Protein levels across heart, liver and spleen of wild-type and BAC-TFAM transgenic mice (rows 1–112 of 5825)

TFAM (mitochondrial transcription factor A) coats and compacts mitochondrial DNA into nucleoids and helps set mtDNA copy number. Here, whole-tissue lysates of heart, liver and spleen were compared between wild-type C57BL/6N mice and mice carrying a bacterial artificial chromosome copy of the Tfam gene. That transgene raises TFAM protein only moderately, about 1.5-fold. It increases mtDNA copy number while keeping the TFAM-to-mtDNA ratio, and so mitochondrial gene expression, normal.

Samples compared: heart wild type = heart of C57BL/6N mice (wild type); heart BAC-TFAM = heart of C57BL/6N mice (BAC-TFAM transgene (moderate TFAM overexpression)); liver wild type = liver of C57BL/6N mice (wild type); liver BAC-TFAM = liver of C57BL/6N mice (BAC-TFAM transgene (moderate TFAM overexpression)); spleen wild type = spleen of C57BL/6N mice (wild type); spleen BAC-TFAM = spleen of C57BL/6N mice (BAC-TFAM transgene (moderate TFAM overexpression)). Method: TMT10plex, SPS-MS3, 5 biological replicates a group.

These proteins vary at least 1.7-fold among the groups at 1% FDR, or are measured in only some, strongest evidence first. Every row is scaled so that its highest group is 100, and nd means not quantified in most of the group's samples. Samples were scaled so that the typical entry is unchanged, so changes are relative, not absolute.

Troponin T, cardiac muscle (Tnnt2): heart wild type = 67, heart BAC-TFAM = 100, liver wild type = <1, liver BAC-TFAM = <1, spleen wild type = <1, spleen BAC-TFAM = <1; Fatty acid-binding protein, heart (Fabp3): heart wild type = 93, heart BAC-TFAM = 100, liver wild type = <1, liver BAC-TFAM = <1, spleen wild type = <1, spleen BAC-TFAM = <1; Hydroxyacid-oxoacid transhydrogenase, mitochondrial (Adhfe1): heart wild type = 88, heart BAC-TFAM = 100, liver wild type = 47, liver BAC-TFAM = 51, spleen wild type = <1, spleen BAC-TFAM = <1; Laminin subunit alpha-2 (Lama2): heart wild type = 99, heart BAC-TFAM = 100, liver wild type = <1, liver BAC-TFAM = <1, spleen wild type = 1, spleen BAC-TFAM = 1; Cingulin (Cgn): heart wild type = 5, heart BAC-TFAM = 7, liver wild type = 100, liver BAC-TFAM = 91, spleen wild type = <1, spleen BAC-TFAM = <1; Troponin I, cardiac muscle (Tnni3): heart wild type = 97, heart BAC-TFAM = 100, liver wild type = <1, liver BAC-TFAM = <1, spleen wild type = <1, spleen BAC-TFAM = <1; Myosin-6 (Myh6): heart wild type = 98, heart BAC-TFAM = 100, liver wild type = <1, liver BAC-TFAM = <1, spleen wild type = <1, spleen BAC-TFAM = <1; Myosin-binding protein C, cardiac-type (Mybpc3): heart wild type = 90, heart BAC-TFAM = 100, liver wild type = <1, liver BAC-TFAM = <1, spleen wild type = nd, spleen BAC-TFAM = nd; Coiled-coil domain-containing protein 141 (Ccdc141): heart wild type = 97, heart BAC-TFAM = 100, liver wild type = <1, liver BAC-TFAM = <1, spleen wild type = <1, spleen BAC-TFAM = <1; DnaJ homolog subfamily C member 28 (Dnajc28): heart wild type = 100, heart BAC-TFAM = 100, liver wild type = 9, liver BAC-TFAM = 9, spleen wild type = <1, spleen BAC-TFAM = <1; BAR/IMD domain-containing adapter protein 2 (Baiap2): heart wild type = <1, heart BAC-TFAM = <1, liver wild type = 100, liver BAC-TFAM = 99, spleen wild type = 6, spleen BAC-TFAM = 6; Mitochondrial amidoxime reducing component 2 (Mtarc2): heart wild type = <1, heart BAC-TFAM = <1, liver wild type = 100, liver BAC-TFAM = 84, spleen wild type = 10, spleen BAC-TFAM = 12; Filamin-binding LIM protein 1 (Fblim1): heart wild type = 100, heart BAC-TFAM = 93, liver wild type = <1, liver BAC-TFAM = <1, spleen wild type = 31, spleen BAC-TFAM = 30; Myomesin-1 (Myom1): heart wild type = 96, heart BAC-TFAM = 100, liver wild type = nd, liver BAC-TFAM = nd, spleen wild type = <1, spleen BAC-TFAM = <1; 3-alpha-hydroxysteroid dehydrogenase type 1 (Akr1c14): heart wild type = 1, heart BAC-TFAM = 1, liver wild type = 91, liver BAC-TFAM = 100, spleen wild type = <1, spleen BAC-TFAM = <1; Myomesin 2 (Myom2): heart wild type = 100, heart BAC-TFAM = 98, liver wild type = <1, liver BAC-TFAM = <1, spleen wild type = nd, spleen BAC-TFAM = nd; Desmoglein-2 (Dsg2): heart wild type = 100, heart BAC-TFAM = 90, liver wild type = 49, liver BAC-TFAM = 53, spleen wild type = <1, spleen BAC-TFAM = <1; Trafficking kinesin-binding protein 1 (Trak1): heart wild type = 92, heart BAC-TFAM = 100, liver wild type = 4, liver BAC-TFAM = 4, spleen wild type = nd, spleen BAC-TFAM = <1; Myosin light chain 3 (Myl3): heart wild type = 100, heart BAC-TFAM = 98, liver wild type = <1, liver BAC-TFAM = <1, spleen wild type = <1, spleen BAC-TFAM = <1; ATP synthase F(0) complex subunit j, mitochondrial (Atp5mj): heart wild type = 100, heart BAC-TFAM = 80, liver wild type = 45, liver BAC-TFAM = 42, spleen wild type = <1, spleen BAC-TFAM = <1; Creatine kinase M-type (Ckm): heart wild type = 88, heart BAC-TFAM = 100, liver wild type = <1, liver BAC-TFAM = <1, spleen wild type = <1, spleen BAC-TFAM = <1.
Myosin regulatory light chain 2, ventricular/cardiac muscle isoform (Myl2): heart wild type = 99, heart BAC-TFAM = 100, liver wild type = <1, liver BAC-TFAM = <1, spleen wild type = <1, spleen BAC-TFAM = <1; Peroxisomal bifunctional enzyme (Ehhadh): heart wild type = 6, heart BAC-TFAM = 8, liver wild type = 76, liver BAC-TFAM = 100, spleen wild type = <1, spleen BAC-TFAM = <1; Betaine--homocysteine S-methyltransferase 1 (Bhmt): heart wild type = <1, heart BAC-TFAM = <1, liver wild type = 100, liver BAC-TFAM = 71, spleen wild type = <1, spleen BAC-TFAM = <1; Cyclic AMP-dependent transcription factor ATF-6 beta (Atf6b): heart wild type = 89, heart BAC-TFAM = 100, liver wild type = <1, liver BAC-TFAM = <1, spleen wild type = <1, spleen BAC-TFAM = <1; Histone PARylation factor 1 (Hpf1): heart wild type = <1, heart BAC-TFAM = <1, liver wild type = 4, liver BAC-TFAM = 5, spleen wild type = 95, spleen BAC-TFAM = 100; N-acetylneuraminate lyase (Npl): heart wild type = nd, heart BAC-TFAM = <1, liver wild type = 13, liver BAC-TFAM = 15, spleen wild type = 100, spleen BAC-TFAM = 97; Basal cell adhesion molecule (Bcam): heart wild type = 100, heart BAC-TFAM = 93, liver wild type = <1, liver BAC-TFAM = <1, spleen wild type = 14, spleen BAC-TFAM = 14; Delta-sarcoglycan (Sgcd): heart wild type = 100, heart BAC-TFAM = 86, liver wild type = <1, liver BAC-TFAM = <1, spleen wild type = 7, spleen BAC-TFAM = 6; Uricase (Uox): heart wild type = nd, heart BAC-TFAM = nd, liver wild type = 97, liver BAC-TFAM = 100, spleen wild type = <1, spleen BAC-TFAM = <1; Filamin-C (Flnc): heart wild type = 100, heart BAC-TFAM = 100, liver wild type = <1, liver BAC-TFAM = <1, spleen wild type = <1, spleen BAC-TFAM = <1; LIM domain only 7 (Lmo7): heart wild type = 95, heart BAC-TFAM = 100, liver wild type = 12, liver BAC-TFAM = 13, spleen wild type = <1, spleen BAC-TFAM = <1; Creatine kinase S-type, mitochondrial (Ckmt2): heart wild type = 100, heart BAC-TFAM = 95, liver wild type = <1, liver BAC-TFAM = <1, spleen wild type = nd, spleen BAC-TFAM = nd; Spermine synthase (Sms): heart wild type = 84, heart BAC-TFAM = 70, liver wild type = <1, liver BAC-TFAM = <1, spleen wild type = 92, spleen BAC-TFAM = 100; Palmdelphin (Palmd): heart wild type = 100, heart BAC-TFAM = 100, liver wild type = 25, liver BAC-TFAM = 26, spleen wild type = <1, spleen BAC-TFAM = <1; Laminin subunit beta-1 (Lamb1): heart wild type = 100, heart BAC-TFAM = 97, liver wild type = <1, liver BAC-TFAM = <1, spleen wild type = 2, spleen BAC-TFAM = 2; NADH dehydrogenase [ubiquinone] 1 alpha subcomplex assembly factor 3 (Ndufaf3): heart wild type = 82, heart BAC-TFAM = 100, liver wild type = 14, liver BAC-TFAM = 14, spleen wild type = <1, spleen BAC-TFAM = <1; Prospero homeobox protein 1 (Prox1): heart wild type = 6, heart BAC-TFAM = 6, liver wild type = 92, liver BAC-TFAM = 100, spleen wild type = <1, spleen BAC-TFAM = <1; Filamin-A-interacting protein 1 (Filip1): heart wild type = 100, heart BAC-TFAM = 99, liver wild type = 4, liver BAC-TFAM = 4, spleen wild type = <1, spleen BAC-TFAM = <1; Arginase-1 (Arg1): heart wild type = <1, heart BAC-TFAM = <1, liver wild type = 100, liver BAC-TFAM = 98, spleen wild type = <1, spleen BAC-TFAM = <1; ER membrane protein complex subunit 5 (Mmgt1): heart wild type = 5, heart BAC-TFAM = 5, liver wild type = 96, liver BAC-TFAM = 100, spleen wild type = <1, spleen BAC-TFAM = <1; Protein phosphatase 1 regulatory subunit 12B (Ppp1r12b): heart wild type = 100, heart BAC-TFAM = 98, liver wild type = <1, liver BAC-TFAM = <1, spleen wild type = 3, spleen BAC-TFAM = 3.
Succinyl-CoA:3-ketoacid coenzyme A transferase 1, mitochondrial (Oxct1): heart wild type = 67, heart BAC-TFAM = 100, liver wild type = <1, liver BAC-TFAM = <1, spleen wild type = 3, spleen BAC-TFAM = 3; Integrin beta-2 (Itgb2): heart wild type = <1, heart BAC-TFAM = <1, liver wild type = 7, liver BAC-TFAM = 8, spleen wild type = 100, spleen BAC-TFAM = 88; Voltage-dependent calcium channel subunit alpha-2/delta-1 (Cacna2d1): heart wild type = 100, heart BAC-TFAM = 96, liver wild type = <1, liver BAC-TFAM = <1, spleen wild type = 4, spleen BAC-TFAM = 4; Branched-chain-amino-acid aminotransferase, mitochondrial (Bcat2): heart wild type = 83, heart BAC-TFAM = 100, liver wild type = <1, liver BAC-TFAM = <1, spleen wild type = 33, spleen BAC-TFAM = 42; Protein NDRG2 (Ndrg2): heart wild type = 91, heart BAC-TFAM = 100, liver wild type = 52, liver BAC-TFAM = 47, spleen wild type = <1, spleen BAC-TFAM = <1; LIM domain-binding protein 3 (Ldb3): heart wild type = 100, heart BAC-TFAM = 97, liver wild type = <1, liver BAC-TFAM = <1, spleen wild type = <1, spleen BAC-TFAM = <1; Glycogen [starch] synthase, muscle (Gys1): heart wild type = 78, heart BAC-TFAM = 100, liver wild type = <1, liver BAC-TFAM = <1, spleen wild type = 1, spleen BAC-TFAM = 2; Regulator of G-protein signaling 10 (Rgs10): heart wild type = 2, heart BAC-TFAM = 3, liver wild type = <1, liver BAC-TFAM = <1, spleen wild type = 100, spleen BAC-TFAM = 89; Phytanoyl-CoA dioxygenase, peroxisomal (Phyh): heart wild type = 30, heart BAC-TFAM = 33, liver wild type = 96, liver BAC-TFAM = 100, spleen wild type = <1, spleen BAC-TFAM = <1; Protein kinase C and casein kinase II substrate protein 3 (Pacsin3): heart wild type = 100, heart BAC-TFAM = 98, liver wild type = 40, liver BAC-TFAM = 35, spleen wild type = <1, spleen BAC-TFAM = <1; Dihydropyrimidine dehydrogenase [NADP(+)] (Dpyd): heart wild type = 2, heart BAC-TFAM = 2, liver wild type = 94, liver BAC-TFAM = 100, spleen wild type = <1, spleen BAC-TFAM = <1; Myosin light chain kinase 3 (Mylk3): heart wild type = 93, heart BAC-TFAM = 100, liver wild type = nd, liver BAC-TFAM = nd, spleen wild type = <1, spleen BAC-TFAM = <1; Cystathionine gamma-lyase (Cth): heart wild type = nd, heart BAC-TFAM = nd, liver wild type = 97, liver BAC-TFAM = 100, spleen wild type = <1, spleen BAC-TFAM = <1; Cytosolic 10-formyltetrahydrofolate dehydrogenase (Aldh1l1): heart wild type = <1, heart BAC-TFAM = <1, liver wild type = 89, liver BAC-TFAM = 100, spleen wild type = 2, spleen BAC-TFAM = 2; Alpha-crystallin B chain (Cryab): heart wild type = 100, heart BAC-TFAM = 98, liver wild type = <1, liver BAC-TFAM = <1, spleen wild type = <1, spleen BAC-TFAM = <1; Filamin A-interacting protein 1-like (Filip1l): heart wild type = 13, heart BAC-TFAM = 12, liver wild type = <1, liver BAC-TFAM = <1, spleen wild type = 97, spleen BAC-TFAM = 100; SWI/SNF complex subunit SMARCC1 (Smarcc1): heart wild type = nd, heart BAC-TFAM = <1, liver wild type = 12, liver BAC-TFAM = 11, spleen wild type = 96, spleen BAC-TFAM = 100; Mitochondrial transcription rescue factor 1 (Mtres1): heart wild type = 74, heart BAC-TFAM = 100, liver wild type = 15, liver BAC-TFAM = 14, spleen wild type = <1, spleen BAC-TFAM = <1; Adenylate kinase 4, mitochondrial (Ak4): heart wild type = 100, heart BAC-TFAM = 87, liver wild type = 52, liver BAC-TFAM = 48, spleen wild type = <1, spleen BAC-TFAM = <1; Serine/threonine-protein phosphatase 6 regulatory ankyrin repeat subunit B (Ankrd44): heart wild type = nd, heart BAC-TFAM = nd, liver wild type = <1, liver BAC-TFAM = <1, spleen wild type = 92, spleen BAC-TFAM = 100; Adenylate kinase isoenzyme 1 (Ak1): heart wild type = 100, heart BAC-TFAM = 87, liver wild type = <1, liver BAC-TFAM = <1, spleen wild type = 3, spleen BAC-TFAM = 3.
ETS-related transcription factor Elf-1 (Elf1): heart wild type = nd, heart BAC-TFAM = <1, liver wild type = 3, liver BAC-TFAM = 3, spleen wild type = 92, spleen BAC-TFAM = 100; Cadherin-13 (Cdh13): heart wild type = 100, heart BAC-TFAM = 88, liver wild type = <1, liver BAC-TFAM = <1, spleen wild type = <1, spleen BAC-TFAM = <1; Aldo-keto reductase family 1 member D1 (Akr1d1): heart wild type = nd, heart BAC-TFAM = nd, liver wild type = 100, liver BAC-TFAM = 86, spleen wild type = <1, spleen BAC-TFAM = <1; Tetratricopeptide repeat protein 36 (Ttc36): heart wild type = nd, heart BAC-TFAM = nd, liver wild type = 94, liver BAC-TFAM = 100, spleen wild type = <1, spleen BAC-TFAM = <1; Acyl-Coenzyme A dehydrogenase family, member 12 (Acad12): heart wild type = 100, heart BAC-TFAM = 100, liver wild type = 7, liver BAC-TFAM = 7, spleen wild type = <1, spleen BAC-TFAM = <1; Estradiol 17 beta-dehydrogenase 5 (Akr1c6): heart wild type = nd, heart BAC-TFAM = nd, liver wild type = 95, liver BAC-TFAM = 100, spleen wild type = <1, spleen BAC-TFAM = <1; Glycogen phosphorylase, liver form (Pygl): heart wild type = <1, heart BAC-TFAM = <1, liver wild type = 81, liver BAC-TFAM = 100, spleen wild type = 4, spleen BAC-TFAM = 4; Receptor-type tyrosine-protein phosphatase C (Ptprc): heart wild type = nd, heart BAC-TFAM = nd, liver wild type = <1, liver BAC-TFAM = <1, spleen wild type = 100, spleen BAC-TFAM = 93; Peroxisomal acyl-coenzyme A oxidase 1 (Acox1): heart wild type = 21, heart BAC-TFAM = 23, liver wild type = 96, liver BAC-TFAM = 100, spleen wild type = <1, spleen BAC-TFAM = <1; Branched-chain alpha-ketoacid dehydrogenase kinase (Bckdk): heart wild type = 100, heart BAC-TFAM = 97, liver wild type = <1, liver BAC-TFAM = <1, spleen wild type = 3, spleen BAC-TFAM = 3; Saccharopine dehydrogenase-like oxidoreductase (Sccpdh): heart wild type = 89, heart BAC-TFAM = 100, liver wild type = <1, liver BAC-TFAM = <1, spleen wild type = 2, spleen BAC-TFAM = 3; Exosome RNA helicase MTR4 (Mtrex): heart wild type = <1, heart BAC-TFAM = <1, liver wild type = 17, liver BAC-TFAM = 17, spleen wild type = 100, spleen BAC-TFAM = 99; Gene model 561, (NCBI) (Smim26): heart wild type = 13, heart BAC-TFAM = 12, liver wild type = 100, liver BAC-TFAM = 91, spleen wild type = nd, spleen BAC-TFAM = <1; Alpha-methylacyl-CoA racemase (Amacr): heart wild type = 47, heart BAC-TFAM = 54, liver wild type = 100, liver BAC-TFAM = 97, spleen wild type = <1, spleen BAC-TFAM = <1; S1 RNA-binding domain-containing protein 1 (Srbd1): heart wild type = <1, heart BAC-TFAM = <1, liver wild type = 5, liver BAC-TFAM = 4, spleen wild type = 94, spleen BAC-TFAM = 100; Tyrosine-protein phosphatase non-receptor type 6 (Ptpn6): heart wild type = <1, heart BAC-TFAM = <1, liver wild type = 18, liver BAC-TFAM = 23, spleen wild type = 100, spleen BAC-TFAM = 100; Isopentenyl-diphosphate Delta-isomerase 1 (Idi1): heart wild type = <1, heart BAC-TFAM = <1, liver wild type = 100, liver BAC-TFAM = 97, spleen wild type = 26, spleen BAC-TFAM = 29; L-lactate dehydrogenase B chain (Ldhb): heart wild type = 71, heart BAC-TFAM = 100, liver wild type = <1, liver BAC-TFAM = <1, spleen wild type = <1, spleen BAC-TFAM = 1; Hydroxymethylglutaryl-CoA synthase, mitochondrial (Hmgcs2): heart wild type = <1, heart BAC-TFAM = <1, liver wild type = 68, liver BAC-TFAM = 100, spleen wild type = 2, spleen BAC-TFAM = 2; NAD-capped RNA hydrolase NUDT12 (Nudt12): heart wild type = 40, heart BAC-TFAM = 42, liver wild type = 87, liver BAC-TFAM = 100, spleen wild type = <1, spleen BAC-TFAM = <1; Heat shock protein beta-8 (Hspb8): heart wild type = 66, heart BAC-TFAM = 100, liver wild type = 18, liver BAC-TFAM = 19, spleen wild type = <1, spleen BAC-TFAM = <1.
Cysteine sulfinic acid decarboxylase (Csad): heart wild type = <1, heart BAC-TFAM = <1, liver wild type = 75, liver BAC-TFAM = 100, spleen wild type = 4, spleen BAC-TFAM = 4; Engulfment and cell motility protein 1 (Elmo1): heart wild type = 11, heart BAC-TFAM = 11, liver wild type = <1, liver BAC-TFAM = <1, spleen wild type = 90, spleen BAC-TFAM = 100; Succinate-semialdehyde dehydrogenase, mitochondrial (Aldh5a1): heart wild type = 100, heart BAC-TFAM = 86, liver wild type = 66, liver BAC-TFAM = 75, spleen wild type = <1, spleen BAC-TFAM = <1; ATP synthase F(0) complex subunit f, mitochondrial (Atp5mf): heart wild type = 97, heart BAC-TFAM = 100, liver wild type = 6, liver BAC-TFAM = 6, spleen wild type = <1, spleen BAC-TFAM = <1; Protein phosphatase Mn(2+)-dependent 1K (Ppm1k): heart wild type = 97, heart BAC-TFAM = 100, liver wild type = 14, liver BAC-TFAM = 15, spleen wild type = <1, spleen BAC-TFAM = <1; Sialoadhesin (Siglec1): heart wild type = <1, heart BAC-TFAM = <1, liver wild type = 3, liver BAC-TFAM = 4, spleen wild type = 91, spleen BAC-TFAM = 100; Golgi SNAP receptor complex member 1 (Gosr1): heart wild type = <1, heart BAC-TFAM = <1, liver wild type = 97, liver BAC-TFAM = 100, spleen wild type = 29, spleen BAC-TFAM = 29; Pyrroline-5-carboxylate reductase 2 (Pycr2): heart wild type = <1, heart BAC-TFAM = <1, liver wild type = 11, liver BAC-TFAM = 13, spleen wild type = 100, spleen BAC-TFAM = 97; E3 ubiquitin-protein ligase TRIM56 (Trim56): heart wild type = <1, heart BAC-TFAM = <1, liver wild type = 55, liver BAC-TFAM = 55, spleen wild type = 93, spleen BAC-TFAM = 100; D-3-phosphoglycerate dehydrogenase (Phgdh): heart wild type = 4, heart BAC-TFAM = 4, liver wild type = <1, liver BAC-TFAM = <1, spleen wild type = 93, spleen BAC-TFAM = 100; Atypical kinase COQ8A, mitochondrial (Coq8a): heart wild type = 93, heart BAC-TFAM = 100, liver wild type = 40, liver BAC-TFAM = 41, spleen wild type = <1, spleen BAC-TFAM = <1; Dysferlin (Dysf): heart wild type = 100, heart BAC-TFAM = 94, liver wild type = <1, liver BAC-TFAM = <1, spleen wild type = 6, spleen BAC-TFAM = 6; Myoglobin (Mb): heart wild type = 65, heart BAC-TFAM = 100, liver wild type = <1, liver BAC-TFAM = <1, spleen wild type = nd, spleen BAC-TFAM = nd; Beta-enolase (Eno3): heart wild type = 100, heart BAC-TFAM = 90, liver wild type = <1, liver BAC-TFAM = <1, spleen wild type = 2, spleen BAC-TFAM = 2; Transcription initiation factor TFIID subunit 1 (Taf1): heart wild type = <1, heart BAC-TFAM = <1, liver wild type = 20, liver BAC-TFAM = 19, spleen wild type = 100, spleen BAC-TFAM = 97; Rho GTPase-activating protein 45 (Arhgap45): heart wild type = <1, heart BAC-TFAM = <1, liver wild type = 16, liver BAC-TFAM = 17, spleen wild type = 100, spleen BAC-TFAM = 100; Striatin-4 (Strn4): heart wild type = <1, heart BAC-TFAM = <1, liver wild type = 27, liver BAC-TFAM = 28, spleen wild type = 100, spleen BAC-TFAM = 96; Galectin-9 (Lgals9): heart wild type = <1, heart BAC-TFAM = <1, liver wild type = 89, liver BAC-TFAM = 100, spleen wild type = 31, spleen BAC-TFAM = 28; SH3 domain-containing kinase-binding protein 1 (Sh3kbp1): heart wild type = 49, heart BAC-TFAM = 52, liver wild type = <1, liver BAC-TFAM = <1, spleen wild type = 91, spleen BAC-TFAM = 100; Heme oxygenase 1 (Hmox1): heart wild type = <1, heart BAC-TFAM = <1, liver wild type = 17, liver BAC-TFAM = 21, spleen wild type = 93, spleen BAC-TFAM = 100; RNA-binding protein 14 (Gm21992): heart wild type = <1, heart BAC-TFAM = <1, liver wild type = 100, liver BAC-TFAM = 97, spleen wild type = 37, spleen BAC-TFAM = 41.
Flavin-containing monooxygenase 5 (Fmo5): heart wild type = <1, heart BAC-TFAM = <1, liver wild type = 100, liver BAC-TFAM = 86, spleen wild type = 1, spleen BAC-TFAM = 1; Microsomal triglyceride transfer protein large subunit (Mttp): heart wild type = <1, heart BAC-TFAM = <1, liver wild type = 100, liver BAC-TFAM = 89, spleen wild type = nd, spleen BAC-TFAM = nd; Caspase-8 (Casp8): heart wild type = 1, heart BAC-TFAM = <1, liver wild type = 23, liver BAC-TFAM = 28, spleen wild type = 98, spleen BAC-TFAM = 100; Nucleolar protein 3 (Nol3): heart wild type = 93, heart BAC-TFAM = 100, liver wild type = <1, liver BAC-TFAM = <1, spleen wild type = 6, spleen BAC-TFAM = 7; Large ribosomal subunit protein mL50 (Mrpl50): heart wild type = 94, heart BAC-TFAM = 100, liver wild type = 29, liver BAC-TFAM = 28, spleen wild type = 1, spleen BAC-TFAM = 1; Guanidinoacetate N-methyltransferase (Gamt): heart wild type = nd, heart BAC-TFAM = <1, liver wild type = 79, liver BAC-TFAM = 100, spleen wild type = 4, spleen BAC-TFAM = 4; Peptidyl-prolyl cis-trans isomerase FKBP7 (Fkbp7): heart wild type = 100, heart BAC-TFAM = 92, liver wild type = 2, liver BAC-TFAM = 2, spleen wild type = 1, spleen BAC-TFAM = 1.

Cardiac sarcomere proteins such as Tnnt2, Tnni3, Myh6, Myl2, Myl3 and the myomesins are essentially confined to heart. Liver enzymes such as Bhmt, Uox, Ehhadh and Akr1c14 peak in liver, and the lymphoid transcription factor Ikzf3 peaks in spleen. Wild-type and transgenic columns of the same tissue are mostly similar. Each tissue was measured in its own labelling run, so differences between tissues are approximate.